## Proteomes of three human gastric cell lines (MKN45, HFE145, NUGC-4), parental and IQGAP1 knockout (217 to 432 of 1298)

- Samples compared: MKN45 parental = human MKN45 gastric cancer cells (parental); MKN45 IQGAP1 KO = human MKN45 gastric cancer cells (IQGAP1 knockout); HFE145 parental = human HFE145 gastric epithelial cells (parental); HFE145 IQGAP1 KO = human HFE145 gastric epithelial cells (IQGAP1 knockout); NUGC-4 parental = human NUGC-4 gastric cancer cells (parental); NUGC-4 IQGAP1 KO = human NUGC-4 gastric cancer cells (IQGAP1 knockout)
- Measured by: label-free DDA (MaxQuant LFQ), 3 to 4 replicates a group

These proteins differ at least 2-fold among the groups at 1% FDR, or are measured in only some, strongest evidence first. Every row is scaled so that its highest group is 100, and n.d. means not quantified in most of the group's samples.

Gene	Description	MKN45 parental	MKN45 IQGAP1 KO	HFE145 parental	HFE145 IQGAP1 KO	NUGC-4 parental	NUGC-4 IQGAP1 KO
C1QBP	Complement component 1 Q subcomponent-binding protein, mitochondrial	84	100	21	18	79	50
ACSM3	Acyl-coenzyme A synthetase ACSM3, mitochondrial	n.d.	6	10	n.d.	75	100
RRAS	Ras-related protein R-Ras	12	24	89	100	29	40
GOT2	Aspartate aminotransferase, mitochondrial	91	87	28	12	100	57
RCN2	Reticulocalbin-2	85	100	33	33	13	17
TOMM70	Mitochondrial import receptor subunit TOM70	47	48	25	12	100	63
SMC4	Structural maintenance of chromosomes protein 4	10	21	100	75	12	9
PDLIM7	PDZ and LIM domain protein 7	17	25	69	100	14	14
ATAD1	Outer mitochondrial transmembrane helix translocase	81	91	34	8	100	57
TMED4	Transmembrane emp24 domain-containing protein 4	71	100	22	19	77	46
ITGA5	Integrin alpha-5	n.d.	9	100	95	n.d.	n.d.
NFXL1	NF-X1-type zinc finger protein NFXL1	38	57	21	11	100	70
AP1M2	AP-1 complex subunit mu-2	41	45	32	12	100	91
TM9SF3	Transmembrane 9 superfamily member 3	52	73	20	11	100	49
AUP1	Lipid droplet-regulating VLDL assembly factor AUP1	53	40	19	16	100	66
PNPO	Pyridoxine-5'-phosphate oxidase	13	25	17	15	100	75
CANX	Calnexin	100	84	29	25	49	37
SLK	STE20-like serine/threonine-protein kinase	69	100	22	15	32	54
MTCH2	Mitochondrial carrier homolog 2	56	70	24	12	100	62
ITPR3	Inositol 1,4,5-trisphosphate-gated calcium channel ITPR3	39	49	49	11	100	59
EDC4	Enhancer of mRNA-decapping protein 4	37	24	100	91	22	15
UGDH	UDP-glucose 6-dehydrogenase	51	42	18	16	66	100
CLPX	ATP-dependent clpX-like chaperone, mitochondrial	100	66	13	13	70	50
ATP2B1	Plasma membrane calcium-transporting ATPase 1	17	17	100	61	21	31
LPCAT3	Lysophospholipid acyltransferase 5	82	100	27	17	85	46
LETM1	Mitochondrial proton/calcium exchanger protein	72	81	29	16	100	63
DCTN1	Dynactin subunit 1	18	21	100	81	14	22
HLA-A	HLA class I histocompatibility antigen, A alpha chain	100	85	73	32	30	16
TUBB6	Tubulin beta-6 chain	13	19	100	91	35	39
SOD2	Superoxide dismutase [Mn], mitochondrial	57	38	63	12	100	61
ATP5MG	ATP synthase F(0) complex subunit g, mitochondrial	70	53	22	16	100	71
GFM1	Elongation factor G, mitochondrial	38	35	12	n.d.	100	49
AP2M1	AP-2 complex subunit mu	23	32	88	100	36	47
ECHS1	Enoyl-CoA hydratase, mitochondrial	36	43	17	16	100	56
CYP4F11	Cytochrome P450 4F11	19	25	15	20	100	29
AGK	Acylglycerol kinase, mitochondrial	71	70	18	10	100	58
STXBP2	Syntaxin-binding protein 2	26	23	11	n.d.	100	61
PICALM	Phosphatidylinositol-binding clathrin assembly protein	23	23	88	100	61	64
CYCS	Cytochrome c	100	88	25	12	50	22
STMN1	Stathmin	24	18	100	61	9	15
SNTB2	Beta-2-syntrophin	7	8	100	83	n.d.	n.d.
GRPEL1	GrpE protein homolog 1, mitochondrial	75	76	34	17	100	84
MMGT1	ER membrane protein complex subunit 5	56	44	35	17	100	66
S100A16	Protein S100-A16	11	19	18	22	53	100
HADHB	Trifunctional enzyme subunit beta, mitochondrial	29	28	28	11	100	85
ACSL4	Long-chain-fatty-acid--CoA ligase 4	87	63	100	83	19	19
AK4	Adenylate kinase 4, mitochondrial	30	30	13	14	100	64
LGALS3BP	Galectin-3-binding protein	95	68	13	n.d.	100	52
TMX3	Protein disulfide-isomerase TMX3	20	29	100	79	38	17
ATP5PD	ATP synthase peripheral stalk subunit d, mitochondrial	60	46	28	19	100	85
SEPTIN8	Septin-8	70	100	63	64	17	19
TIMM44	Mitochondrial import inner membrane translocase subunit TIM44	75	53	19	15	96	100
GFPT2	Glutamine--fructose-6-phosphate aminotransferase [isomerizing] 2	12	18	100	61	14	n.d.
NDUFA10	NADH dehydrogenase [ubiquinone] 1 alpha subcomplex subunit 10, mitochondrial	47	45	21	13	100	59
COX5B	Cytochrome c oxidase subunit 5B, mitochondrial	91	75	31	18	100	87
COX5A	Cytochrome c oxidase subunit 5A, mitochondrial	95	91	27	12	100	76
NCAPG	Condensin complex subunit 3	30	40	100	88	14	24
MPRIP	Myosin phosphatase Rho-interacting protein	10	8	79	100	47	32
PCK2	Phosphoenolpyruvate carboxykinase [GTP], mitochondrial	48	59	14	12	100	43
UFL1	E3 UFM1-protein ligase 1	13	28	18	16	100	63
EHD1	EH domain-containing protein 1	34	40	93	100	29	26
ODR4	Protein odr-4 homolog	66	66	20	n.d.	100	76
MUC13	Mucin-13	35	22	n.d.	n.d.	100	83
PRCP	Lysosomal Pro-X carboxypeptidase	n.d.	9	50	100	n.d.	n.d.
ZYX	Zyxin	19	20	100	78	13	19
ALDH18A1	Delta-1-pyrroline-5-carboxylate synthase	100	90	30	15	79	67
ASNS	Asparagine synthetase [glutamine-hydrolyzing]	43	100	22	15	11	12
NQO1	NAD(P)H dehydrogenase [quinone] 1	87	100	26	20	89	82
PRDX4	Peroxiredoxin-4	77	79	21	19	100	59
VKORC1L1	Vitamin K epoxide reductase complex subunit 1-like protein 1	45	100	14	10	32	n.d.
HKDC1	Hexokinase HKDC1	66	74	5	5	100	30
ATAD3B	ATPase family AAA domain-containing protein 3B	100	89	28	12	58	39
FEN1	Flap endonuclease 1	34	21	68	100	25	22
GSTK1	Glutathione S-transferase kappa 1	21	33	31	18	100	88
TOR1AIP2	Torsin-1A-interacting protein 2	18	14	19	16	100	53
ABHD10	Palmitoyl-protein thioesterase ABHD10, mitochondrial	93	100	16	n.d.	71	n.d.
NDUFA7	NADH dehydrogenase [ubiquinone] 1 alpha subcomplex subunit 7	25	33	14	9	100	38
ZMPSTE24	CAAX prenyl protease 1 homolog	100	91	41	23	91	61
FH	Fumarate hydratase, mitochondrial	58	60	24	25	100	91
CHID1	Chitinase domain-containing protein 1	24	19	n.d.	n.d.	100	41
TBL2	Transducin beta-like protein 2	89	100	34	24	72	52
PPP1R18	Phostensin	10	n.d.	100	94	n.d.	n.d.
LAMTOR3	Ragulator complex protein LAMTOR3	30	21	29	46	97	100
MYO1A	Unconventional myosin-Ia	n.d.	n.d.	n.d.	n.d.	16	100
ATP5ME	ATP synthase F(0) complex subunit e, mitochondrial	51	46	19	16	100	67
TM9SF4	Transmembrane 9 superfamily member 4	100	92	25	15	26	23
HADHA	Trifunctional enzyme subunit alpha, mitochondrial	42	38	36	22	100	95
DHRS7	Dehydrogenase/reductase SDR family member 7	71	100	26	14	39	21
UNC45A	Protein unc-45 homolog A	63	42	100	71	16	27
GAPDH	Glyceraldehyde-3-phosphate dehydrogenase	50	49	100	97	29	28
MYADM	Myeloid-associated differentiation marker	15	14	91	100	n.d.	n.d.
SCP2	Sterol carrier protein 2	39	33	20	15	100	94
ERP29	Endoplasmic reticulum resident protein 29	31	34	22	17	100	63
BZW1	eIF5-mimic protein 2	48	38	72	100	22	18
FAR1	Fatty acyl-CoA reductase 1	28	27	12	9	100	92
G6PD	Glucose-6-phosphate 1-dehydrogenase	21	34	40	34	95	100
UQCRC2	Cytochrome b-c1 complex subunit 2, mitochondrial	59	62	35	19	100	76
EIF2A	Eukaryotic translation initiation factor 2A	67	100	52	47	24	14
GNB2	Guanine nucleotide-binding protein G(I)/G(S)/G(T) subunit beta-2	29	33	100	92	23	36
PKM	Pyruvate kinase PKM	73	81	100	89	24	32
GNPAT	Dihydroxyacetone phosphate acyltransferase	27	21	23	23	100	62
SCRIB	Protein scribble homolog	17	39	63	100	12	44
PNPT1	Polyribonucleotide nucleotidyltransferase 1, mitochondrial	67	70	13	n.d.	100	72
DPYSL2	Dihydropyrimidinase-related protein 2	13	18	76	100	n.d.	n.d.
FXR1	RNA-binding protein FXR1	25	27	77	100	37	13
ALDH7A1	Alpha-aminoadipic semialdehyde dehydrogenase	82	100	52	31	15	n.d.
MARS1	Methionine--tRNA ligase, cytoplasmic	100	96	41	47	21	30
RDX	Radixin	26	18	73	100	n.d.	12
ARHGAP17	Rho GTPase-activating protein 17	36	31	100	65	19	n.d.
CPNE1	Copine-1	22	20	83	100	15	20
PI4K2A	Phosphatidylinositol 4-kinase type 2-alpha	37	30	85	100	n.d.	10
ABCF1	ATP-binding cassette sub-family F member 1	55	46	100	92	32	20
NDUFA13	NADH dehydrogenase [ubiquinone] 1 alpha subcomplex subunit 13	49	51	31	11	100	52
IDH3B	Isocitrate dehydrogenase [NAD] subunit beta, mitochondrial	100	86	29	17	50	30
ACSL5	Long-chain-fatty-acid--CoA ligase 5	99	100	12	n.d.	70	36
IVD	Isovaleryl-CoA dehydrogenase, mitochondrial	45	41	19	n.d.	100	82
TPT1	Translationally-controlled tumor protein	46	37	75	100	18	13
AIFM1	Apoptosis-inducing factor 1, mitochondrial	100	86	25	20	75	60
EXOC4	Exocyst complex component 4	45	46	100	98	17	27
TMEM214	Transmembrane protein 214	11	15	58	23	100	53
APMAP	Adipocyte plasma membrane-associated protein	98	100	62	37	49	25
HGS	Hepatocyte growth factor-regulated tyrosine kinase substrate	28	27	85	100	22	26
ATP2A2	Sarcoplasmic/endoplasmic reticulum calcium ATPase 2	45	52	36	26	100	64
VDAC3	Non-selective voltage-gated ion channel VDAC3	35	39	33	22	100	70
NT5C3A	Cytosolic 5'-nucleotidase 3A	90	100	12	n.d.	60	52
LAMTOR1	Ragulator complex protein LAMTOR1	29	24	40	52	100	94
EPHA2	Ephrin type-A receptor 2	85	96	69	100	23	26
STX3	Syntaxin-3	28	32	25	21	100	92
RHOG	Rho-related GTP-binding protein RhoG	30	26	100	79	41	39
ATP13A1	Endoplasmic reticulum transmembrane helix translocase	52	66	34	22	100	51
PGRMC2	Membrane-associated progesterone receptor component 2	62	56	31	24	100	74
SQSTM1	Sequestosome-1	50	32	31	22	100	76
SUCLG1	Succinate--CoA ligase [ADP/GDP-forming] subunit alpha, mitochondrial	26	31	10	n.d.	98	100
NDUFS2	NADH dehydrogenase [ubiquinone] iron-sulfur protein 2, mitochondrial	50	48	33	15	100	58
HSPB1	Heat shock protein beta-1	27	30	63	100	n.d.	n.d.
GNAI3	Guanine nucleotide-binding protein G(i) subunit alpha-3	24	20	55	100	21	31
MRPL14	Large ribosomal subunit protein uL14m	56	35	21	25	100	64
SEC11A	Signal peptidase complex catalytic subunit SEC11A	100	92	42	20	92	56
MT-CO2	Cytochrome c oxidase subunit 2	67	65	35	12	100	51
PDLIM4	PDZ and LIM domain protein 4	n.d.	n.d.	100	57	11	21
ABCD3	ATP-binding cassette sub-family D member 3	36	44	21	14	100	79
SCO1	Protein SCO1 homolog, mitochondrial	68	54	22	18	100	85
CDK1	Cyclin-dependent kinase 1	72	58	98	100	24	17
DCXR	L-xylulose reductase	20	n.d.	n.d.	23	100	75
SRI	Sorcin	100	90	43	37	20	25
MYH14	Myosin-14	25	37	61	64	68	100
AP2A1	AP-2 complex subunit alpha-1	23	29	76	100	26	25
EEF1A2	Elongation factor 1-alpha 2	17	61	17	n.d.	100	47
EPHX1	Epoxide hydrolase 1	20	27	25	20	100	52
NAP1L1	Nucleosome assembly protein 1-like 1	59	48	72	100	22	n.d.
LMNA	Prelamin-A/C	24	24	23	23	85	100
PGAM5	Serine/threonine-protein phosphatase PGAM5, mitochondrial	75	83	28	16	100	55
PREB	Guanine nucleotide-exchange factor SEC12	34	38	32	16	100	77
ERBIN	Erbin	13	17	82	100	n.d.	16
NDUFAF2	NADH dehydrogenase [ubiquinone] 1 alpha subcomplex assembly factor 2	100	66	11	10	41	35
DDX46	Probable ATP-dependent RNA helicase DDX46	100	60	30	15	28	35
DDRGK1	DDRGK domain-containing protein 1	30	40	32	25	100	63
NNT	NAD(P) transhydrogenase, mitochondrial	46	42	29	18	100	56
PRXL2A	Peroxiredoxin-like 2A	56	100	n.d.	n.d.	21	27
PDIA6	Protein disulfide-isomerase A6	58	62	33	23	100	91
BIN1	Myc box-dependent-interacting protein 1	50	42	74	100	30	27
IPO5	Importin-5	100	83	68	67	19	12
PLOD1	Procollagen-lysine,2-oxoglutarate 5-dioxygenase 1	47	78	100	47	14	n.d.
NDUFA6	NADH dehydrogenase [ubiquinone] 1 alpha subcomplex subunit 6	50	38	20	10	100	58
TUBG1/TUBG2	Tubulin gamma-1 chain	45	46	87	100	21	22
MACROD1	ADP-ribose glycohydrolase MACROD1	31	21	30	n.d.	100	82
TMT1B	Thiol S-methyltransferase TMT1B	19	40	n.d.	n.d.	100	71
FAHD1	Oxaloacetate tautomerase FAHD1, mitochondrial	51	36	23	19	100	83
SPCS2	Signal peptidase complex subunit 2	79	100	33	19	96	43
IDH3A	Isocitrate dehydrogenase [NAD] subunit alpha, mitochondrial	100	87	27	14	42	26
TBRG4	FAST kinase domain-containing protein 4	94	79	17	n.d.	90	100
BAG2	BAG family molecular chaperone regulator 2	87	100	37	30	100	78
PEX16	Peroxisomal membrane protein PEX16	24	27	5	n.d.	100	41
WDR1	WD repeat-containing protein 1	22	42	100	80	22	33
SARG	Specifically androgen-regulated gene protein	20	16	n.d.	n.d.	78	100
TACO1	Translational activator of cytochrome c oxidase 1	30	22	17	14	100	53
SLC25A6	ADP/ATP translocase 3	97	100	33	20	43	30
APLP2	Amyloid beta precursor like protein 2	100	99	8	n.d.	22	16
KIF5B	Kinesin-1 heavy chain	52	56	80	100	38	30
EIF2AK2	Interferon-induced, double-stranded RNA-activated protein kinase	54	59	100	66	29	35
CDK5RAP3	CDK5 regulatory subunit-associated protein 3	32	35	22	20	100	64
RAB10	Ras-related protein Rab-10	33	36	38	29	100	85
PCMT1	Protein-L-isoaspartate(D-aspartate) O-methyltransferase	39	33	64	100	28	33
PHB2	Prohibitin-2	99	95	36	18	100	63
RSU1	Ras suppressor protein 1	24	22	100	87	24	n.d.
YWHAH	14-3-3 protein eta	25	29	70	100	24	31
AHNAK2	Protein AHNAK2	21	100	13	19	n.d.	n.d.
TBC1D10B	TBC1 domain family member 10B	14	34	100	96	n.d.	n.d.
HSD17B4	Peroxisomal multifunctional enzyme type 2	67	53	33	26	100	91
PRDX1	Peroxiredoxin-1	46	43	37	32	100	70
PPIB	Peptidyl-prolyl cis-trans isomerase B	81	98	32	25	100	68
ACADM	Medium-chain specific acyl-CoA dehydrogenase, mitochondrial	36	38	21	n.d.	100	75
CAND1	Cullin-associated NEDD8-dissociated protein 1	100	87	41	40	21	28
S100A14	Protein S100-A14	17	15	n.d.	n.d.	54	100
ACOT13	Acyl-coenzyme A thioesterase 13	86	100	17	n.d.	63	36
CEMIP2	Cell surface hyaluronidase CEMIP2	26	22	26	21	94	100
PTPRF	Receptor-type tyrosine-protein phosphatase F	19	26	61	100	n.d.	19
MMP14	Matrix metalloproteinase-14	18	20	100	99	n.d.	n.d.
SRPRB	Signal recognition particle receptor subunit beta	95	95	41	34	100	61
NDUFA9	NADH dehydrogenase [ubiquinone] 1 alpha subcomplex subunit 9, mitochondrial	74	64	35	14	100	59
VDAC2	Non-selective voltage-gated ion channel VDAC2	99	100	39	24	63	38
GARS1	Glycine--tRNA ligase	100	88	26	36	50	69
UQCR10	Cytochrome b-c1 complex subunit 9	78	72	29	13	100	42
LAMTOR2	Ragulator complex protein LAMTOR2	34	28	35	53	100	99
METAP2	Methionine aminopeptidase 2	25	19	62	100	25	25
YWHAE	14-3-3 protein epsilon	63	79	58	100	26	25
DYNC1H1	Cytoplasmic dynein 1 heavy chain 1	47	44	100	82	38	33
ACSL3	Fatty acid CoA ligase Acsl3	54	67	37	28	100	84
PHB1	Prohibitin 1	99	88	41	23	100	64
VCL	Vinculin	62	65	89	100	27	45
BCAT2	Branched-chain-amino-acid aminotransferase, mitochondrial	79	100	19	17	21	29
UTRN	Utrophin	16	14	90	100	21	23
EZR	Ezrin	21	30	92	100	33	74
FDXR	NADPH:adrenodoxin oxidoreductase, mitochondrial	31	36	23	30	100	53
PRDX3	Thioredoxin-dependent peroxide reductase, mitochondrial	78	85	37	29	100	70
GAK	Cyclin-G-associated kinase	72	100	46	20	49	21